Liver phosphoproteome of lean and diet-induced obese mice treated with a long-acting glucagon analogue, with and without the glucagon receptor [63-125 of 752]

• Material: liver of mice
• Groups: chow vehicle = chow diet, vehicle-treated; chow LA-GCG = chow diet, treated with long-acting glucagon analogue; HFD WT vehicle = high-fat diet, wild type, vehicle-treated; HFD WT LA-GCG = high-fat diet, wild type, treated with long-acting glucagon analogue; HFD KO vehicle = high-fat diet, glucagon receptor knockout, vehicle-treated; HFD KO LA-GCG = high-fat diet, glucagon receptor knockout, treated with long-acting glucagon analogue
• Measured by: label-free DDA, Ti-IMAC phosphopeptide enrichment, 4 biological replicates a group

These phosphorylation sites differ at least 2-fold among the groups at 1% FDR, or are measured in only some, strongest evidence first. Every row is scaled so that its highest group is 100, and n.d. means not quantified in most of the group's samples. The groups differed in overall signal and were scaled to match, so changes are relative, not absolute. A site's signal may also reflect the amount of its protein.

• Slc20a2 S259 – Sodium-dependent phosphate transporter 2 [Q80UP8]: chow vehicle = 37, chow LA-GCG = 100, HFD WT vehicle = 31, HFD WT LA-GCG = 78, HFD KO vehicle = 24, HFD KO LA-GCG = 14
• Ctnnd1 S864 – Catenin delta-1 [P30999]: chow vehicle = 25, chow LA-GCG = 100, HFD WT vehicle = 22, HFD WT LA-GCG = 73, HFD KO vehicle = 16, HFD KO LA-GCG = 18
• Hspa4 S76 – Heat shock 70 kDa protein 4 [Q61316]: chow vehicle = 23, chow LA-GCG = 98, HFD WT vehicle = 31, HFD WT LA-GCG = 100, HFD KO vehicle = 19, HFD KO LA-GCG = 20
• Eif4b S425 – Eukaryotic translation initiation factor 4B [Q8BGD9]: chow vehicle = 20, chow LA-GCG = 91, HFD WT vehicle = 21, HFD WT LA-GCG = 100, HFD KO vehicle = 31, HFD KO LA-GCG = 27
• Prodh S225 – Proline dehydrogenase 1, mitochondrial [Q9WU79]: chow vehicle = n.d., chow LA-GCG = 100, HFD WT vehicle = n.d., HFD WT LA-GCG = n.d., HFD KO vehicle = 8, HFD KO LA-GCG = 13
• Larp1 S138 – La-related protein 1 [Q6ZQ58]: chow vehicle = 30, chow LA-GCG = 100, HFD WT vehicle = 42, HFD WT LA-GCG = 80, HFD KO vehicle = 21, HFD KO LA-GCG = 25
• Hoga1 S141 – 4-hydroxy-2-oxoglutarate aldolase, mitochondrial [Q9DCU9]: chow vehicle = 24, chow LA-GCG = 100, HFD WT vehicle = 18, HFD WT LA-GCG = 62, HFD KO vehicle = 12, HFD KO LA-GCG = 13
• Herc4 S830 – Probable E3 ubiquitin-protein ligase HERC4 [Q6PAV2]: chow vehicle = 26, chow LA-GCG = 100, HFD WT vehicle = 28, HFD WT LA-GCG = 94, HFD KO vehicle = 19, HFD KO LA-GCG = 19
• Acacb S136 – Acetyl-CoA carboxylase 2 [E9Q4Z2]: chow vehicle = 68, chow LA-GCG = 15, HFD WT vehicle = 43, HFD WT LA-GCG = 12, HFD KO vehicle = 67, HFD KO LA-GCG = 100
• Acaca S79 – Acetyl-CoA carboxylase 1 [Q5SWU9]: chow vehicle = 76, chow LA-GCG = 28, HFD WT vehicle = 39, HFD WT LA-GCG = 19, HFD KO vehicle = 77, HFD KO LA-GCG = 100
• Dop1b S679 – Protein DOP1B [Q3UHQ6]: chow vehicle = 26, chow LA-GCG = 100, HFD WT vehicle = 17, HFD WT LA-GCG = n.d., HFD KO vehicle = n.d., HFD KO LA-GCG = 13
• Mindy1 S103 – Ubiquitin carboxyl-terminal hydrolase MINDY-1 [Q76LS9]: chow vehicle = 47, chow LA-GCG = 20, HFD WT vehicle = 67, HFD WT LA-GCG = 27, HFD KO vehicle = 75, HFD KO LA-GCG = 100
• Iqgap2 S554 – Ras GTPase-activating-like protein IQGAP2 [Q3UQ44]: chow vehicle = 17, chow LA-GCG = 100, HFD WT vehicle = 15, HFD WT LA-GCG = 74, HFD KO vehicle = n.d., HFD KO LA-GCG = 18
• Ctnnd1 S920 – Catenin delta-1 [P30999]: chow vehicle = 22, chow LA-GCG = 100, HFD WT vehicle = 20, HFD WT LA-GCG = 62, HFD KO vehicle = 14, HFD KO LA-GCG = 14
• Atp1a1/Atp1a3/Atp1a2/… S217 – Sodium/potassium-transporting ATPase subunit alpha-1 [Q8VDN2]: chow vehicle = 36, chow LA-GCG = 100, HFD WT vehicle = 25, HFD WT LA-GCG = 53, HFD KO vehicle = 17, HFD KO LA-GCG = 24
• Irs1 S325 – Insulin receptor substrate 1 [P35569]: chow vehicle = 21, chow LA-GCG = 100, HFD WT vehicle = 26, HFD WT LA-GCG = 65, HFD KO vehicle = 21, HFD KO LA-GCG = 25
• Slc12a2 S987 – Solute carrier family 12 member 2 [P55012]: chow vehicle = 14, chow LA-GCG = 100, HFD WT vehicle = 17, HFD WT LA-GCG = 52, HFD KO vehicle = 12, HFD KO LA-GCG = 14
• Srp14 S45 – Signal recognition particle 14 kDa protein [P16254]: chow vehicle = 33, chow LA-GCG = 100, HFD WT vehicle = 22, HFD WT LA-GCG = 74, HFD KO vehicle = 11, HFD KO LA-GCG = 16
• Ube2o S836 – (E3-independent) E2 ubiquitin-conjugating enzyme UBE2O [Q6ZPJ3]: chow vehicle = 61, chow LA-GCG = 21, HFD WT vehicle = 96, HFD WT LA-GCG = 31, HFD KO vehicle = 82, HFD KO LA-GCG = 100
• Elovl5 S283 – Very long chain fatty acid elongase 5 [Q8BHI7]: chow vehicle = 16, chow LA-GCG = 15, HFD WT vehicle = 30, HFD WT LA-GCG = 15, HFD KO vehicle = 73, HFD KO LA-GCG = 100
• Rmdn2 S51 – Regulator of microtubule dynamics protein 2 [Q8BSE0]: chow vehicle = 23, chow LA-GCG = 100, HFD WT vehicle = 25, HFD WT LA-GCG = 97, HFD KO vehicle = 19, HFD KO LA-GCG = 25
• Sult1a1 S224 – Sulfotransferase 1A1 [P52840]: chow vehicle = 25, chow LA-GCG = 100, HFD WT vehicle = 26, HFD WT LA-GCG = 59, HFD KO vehicle = 14, HFD KO LA-GCG = 21
• Stat5b Y699 – Signal transducer and activator of transcription 5B [P42232]: chow vehicle = 11, chow LA-GCG = 4, HFD WT vehicle = 15, HFD WT LA-GCG = 8, HFD KO vehicle = 70, HFD KO LA-GCG = 100
• Mff S131 – Mitochondrial fission factor [Q6PCP5]: chow vehicle = 32, chow LA-GCG = 86, HFD WT vehicle = 28, HFD WT LA-GCG = 100, HFD KO vehicle = 26, HFD KO LA-GCG = 25
• Gigyf2 S26 – GRB10-interacting GYF protein 2 [Q6Y7W8]: chow vehicle = 60, chow LA-GCG = 15, HFD WT vehicle = 86, HFD WT LA-GCG = 28, HFD KO vehicle = 76, HFD KO LA-GCG = 100
• Ca3 S50 – Carbonic anhydrase 3 [P16015]: chow vehicle = 45, chow LA-GCG = 13, HFD WT vehicle = 84, HFD WT LA-GCG = 36, HFD KO vehicle = 91, HFD KO LA-GCG = 100
• Gorasp2 S214 – Golgi reassembly-stacking protein 2 [Q99JX3]: chow vehicle = 18, chow LA-GCG = 100, HFD WT vehicle = 13, HFD WT LA-GCG = 40, HFD KO vehicle = 15, HFD KO LA-GCG = n.d.
• Cldn14 S231 – Claudin-14 [Q9Z0S3]: chow vehicle = 47, chow LA-GCG = 100, HFD WT vehicle = 14, HFD WT LA-GCG = n.d., HFD KO vehicle = 13, HFD KO LA-GCG = n.d.
• Slc26a1 S587 – Sulfate anion transporter 1 [P58735]: chow vehicle = 65, chow LA-GCG = 100, HFD WT vehicle = 25, HFD WT LA-GCG = 41, HFD KO vehicle = 17, HFD KO LA-GCG = 15
• Tln1 S405 – Talin-1 [P26039]: chow vehicle = 28, chow LA-GCG = 100, HFD WT vehicle = 23, HFD WT LA-GCG = 52, HFD KO vehicle = 24, HFD KO LA-GCG = 27
• Ldlrap1 S201 – Low density lipoprotein receptor adapter protein 1 [Q8C142]: chow vehicle = 37, chow LA-GCG = 100, HFD WT vehicle = 27, HFD WT LA-GCG = 64, HFD KO vehicle = 23, HFD KO LA-GCG = 21
• Stmn1 S63 – Stathmin [P54227]: chow vehicle = 20, chow LA-GCG = 100, HFD WT vehicle = 20, HFD WT LA-GCG = n.d., HFD KO vehicle = 16, HFD KO LA-GCG = 13
• Slco1b2 S290 – Solute carrier organic anion transporter family member 1B2 [Q9JJL3]: chow vehicle = 84, chow LA-GCG = 23, HFD WT vehicle = 84, HFD WT LA-GCG = 15, HFD KO vehicle = 100, HFD KO LA-GCG = 72
• Dennd5b S833 – DENN domain-containing protein 5B [A2RSQ0]: chow vehicle = 35, chow LA-GCG = 100, HFD WT vehicle = 34, HFD WT LA-GCG = 79, HFD KO vehicle = 17, HFD KO LA-GCG = 17
• Slc38a4 S49 – Sodium-coupled neutral amino acid transporter 4 [Q8R1S9]: chow vehicle = n.d., chow LA-GCG = 100, HFD WT vehicle = 8, HFD WT LA-GCG = 33, HFD KO vehicle = n.d., HFD KO LA-GCG = n.d.
• Cyb5b S33 – Cytochrome b5 type B [Q9CQX2]: chow vehicle = 24, chow LA-GCG = 100, HFD WT vehicle = 18, HFD WT LA-GCG = 65, HFD KO vehicle = 12, HFD KO LA-GCG = 14
• Amacr S39 – Alpha-methylacyl-CoA racemase [O09174]: chow vehicle = 21, chow LA-GCG = 51, HFD WT vehicle = 24, HFD WT LA-GCG = 100, HFD KO vehicle = 20, HFD KO LA-GCG = 19
• Baz1b S1338 – Tyrosine-protein kinase BAZ1B [Q9Z277]: chow vehicle = 36, chow LA-GCG = 100, HFD WT vehicle = 29, HFD WT LA-GCG = 86, HFD KO vehicle = 18, HFD KO LA-GCG = 21
• Thoc5 T328 – THO complex subunit 5 homolog [Q8BKT7]: chow vehicle = 46, chow LA-GCG = 15, HFD WT vehicle = 48, HFD WT LA-GCG = 10, HFD KO vehicle = 85, HFD KO LA-GCG = 100
• Mavs S172 – Mitochondrial antiviral-signaling protein [Q8VCF0]: chow vehicle = 20, chow LA-GCG = 100, HFD WT vehicle = 19, HFD WT LA-GCG = 54, HFD KO vehicle = 20, HFD KO LA-GCG = 17
• Itpr2 S1709 – Inositol 1,4,5-trisphosphate-gated calcium channel ITPR2 [Q9Z329]: chow vehicle = 26, chow LA-GCG = 100, HFD WT vehicle = 22, HFD WT LA-GCG = 39, HFD KO vehicle = 14, HFD KO LA-GCG = 23
• Ahsg S312 – Alpha-2-HS-glycoprotein [P29699]: chow vehicle = 57, chow LA-GCG = 100, HFD WT vehicle = 37, HFD WT LA-GCG = 74, HFD KO vehicle = 30, HFD KO LA-GCG = 12
• Emc4 S36 – ER membrane protein complex subunit 4 [Q9CZX9]: chow vehicle = 13, chow LA-GCG = 100, HFD WT vehicle = 13, HFD WT LA-GCG = 90, HFD KO vehicle = n.d., HFD KO LA-GCG = n.d.
• Iscu S15 – Iron-sulfur cluster assembly enzyme ISCU [Q9D7P6]: chow vehicle = 64, chow LA-GCG = 25, HFD WT vehicle = 68, HFD WT LA-GCG = 35, HFD KO vehicle = 90, HFD KO LA-GCG = 100
• Acbd5 S421 – Acyl-CoA-binding domain-containing protein 5 [Q5XG73]: chow vehicle = 26, chow LA-GCG = 100, HFD WT vehicle = 20, HFD WT LA-GCG = 70, HFD KO vehicle = 8, HFD KO LA-GCG = 21
• Aspg S478 – 60 kDa lysophospholipase [A0JNU3]: chow vehicle = 27, chow LA-GCG = 100, HFD WT vehicle = 26, HFD WT LA-GCG = 67, HFD KO vehicle = 14, HFD KO LA-GCG = 20
• Acss2 S30 – Acetyl-coenzyme A synthetase, cytoplasmic [Q9QXG4]: chow vehicle = 88, chow LA-GCG = 39, HFD WT vehicle = 49, HFD WT LA-GCG = 15, HFD KO vehicle = 68, HFD KO LA-GCG = 100
• Acaa1b/Acaa1a S291 – 3-ketoacyl-CoA thiolase B, peroxisomal [Q8VCH0]: chow vehicle = 24, chow LA-GCG = 90, HFD WT vehicle = 22, HFD WT LA-GCG = 100, HFD KO vehicle = 13, HFD KO LA-GCG = 24
• Tex264 S238 – Testis-expressed protein 264 homolog [E9Q137]: chow vehicle = 41, chow LA-GCG = 25, HFD WT vehicle = 75, HFD WT LA-GCG = 44, HFD KO vehicle = 94, HFD KO LA-GCG = 100
• Sec16b S874 – Protein transport protein Sec16B [Q91XT4]: chow vehicle = 90, chow LA-GCG = 14, HFD WT vehicle = 69, HFD WT LA-GCG = 35, HFD KO vehicle = 100, HFD KO LA-GCG = 82
• Oat S365 – Ornithine aminotransferase, mitochondrial [P29758]: chow vehicle = n.d., chow LA-GCG = 100, HFD WT vehicle = 8, HFD WT LA-GCG = 24, HFD KO vehicle = n.d., HFD KO LA-GCG = n.d.
• Slc26a1 T13 – Sulfate anion transporter 1 [P58735]: chow vehicle = 37, chow LA-GCG = 100, HFD WT vehicle = 14, HFD WT LA-GCG = 49, HFD KO vehicle = 16, HFD KO LA-GCG = 18
• Agxt S64 – Alanine--glyoxylate aminotransferase [O35423]: chow vehicle = 26, chow LA-GCG = 100, HFD WT vehicle = 27, HFD WT LA-GCG = 94, HFD KO vehicle = 15, HFD KO LA-GCG = 22
• Ndrg2 S350 – Protein NDRG2 [Q9QYG0]: chow vehicle = 82, chow LA-GCG = 100, HFD WT vehicle = 35, HFD WT LA-GCG = 52, HFD KO vehicle = 30, HFD KO LA-GCG = 15
• Qars1 S70 – Glutamine--tRNA ligase [Q8BML9]: chow vehicle = 20, chow LA-GCG = 100, HFD WT vehicle = 13, HFD WT LA-GCG = 76, HFD KO vehicle = 7, HFD KO LA-GCG = 12
• Klhdc7a S361 – Kelch domain-containing protein 7A [A2APT9]: chow vehicle = 55, chow LA-GCG = 14, HFD WT vehicle = 71, HFD WT LA-GCG = 20, HFD KO vehicle = 85, HFD KO LA-GCG = 100
• Sgta S307 – Small glutamine-rich tetratricopeptide repeat-containing protein alpha [Q8BJU0]: chow vehicle = 20, chow LA-GCG = 100, HFD WT vehicle = 31, HFD WT LA-GCG = 90, HFD KO vehicle = 30, HFD KO LA-GCG = 31
• Ctnnb1 S552 – Catenin beta-1 [Q02248]: chow vehicle = 52, chow LA-GCG = 100, HFD WT vehicle = 34, HFD WT LA-GCG = 52, HFD KO vehicle = 20, HFD KO LA-GCG = 29
• Phkb S693 – Phosphorylase b kinase regulatory subunit beta [Q7TSH2]: chow vehicle = 68, chow LA-GCG = 19, HFD WT vehicle = 48, HFD WT LA-GCG = 23, HFD KO vehicle = 71, HFD KO LA-GCG = 100
• Bhmt S330 – Betaine--homocysteine S-methyltransferase 1 [O35490]: chow vehicle = 100, chow LA-GCG = 37, HFD WT vehicle = 92, HFD WT LA-GCG = 18, HFD KO vehicle = 48, HFD KO LA-GCG = 65
• Acss2 S263 – Acetyl-coenzyme A synthetase, cytoplasmic [Q9QXG4]: chow vehicle = 91, chow LA-GCG = 33, HFD WT vehicle = 43, HFD WT LA-GCG = 15, HFD KO vehicle = 66, HFD KO LA-GCG = 100
• Rmdn2 S121 – Regulator of microtubule dynamics protein 2 [Q8BSE0]: chow vehicle = 25, chow LA-GCG = 56, HFD WT vehicle = 28, HFD WT LA-GCG = 100, HFD KO vehicle = 14, HFD KO LA-GCG = 13
• Dhrs4 S221 – Dehydrogenase/reductase SDR family member 4 [Q99LB2]: chow vehicle = 19, chow LA-GCG = 90, HFD WT vehicle = 28, HFD WT LA-GCG = 100, HFD KO vehicle = 19, HFD KO LA-GCG = 28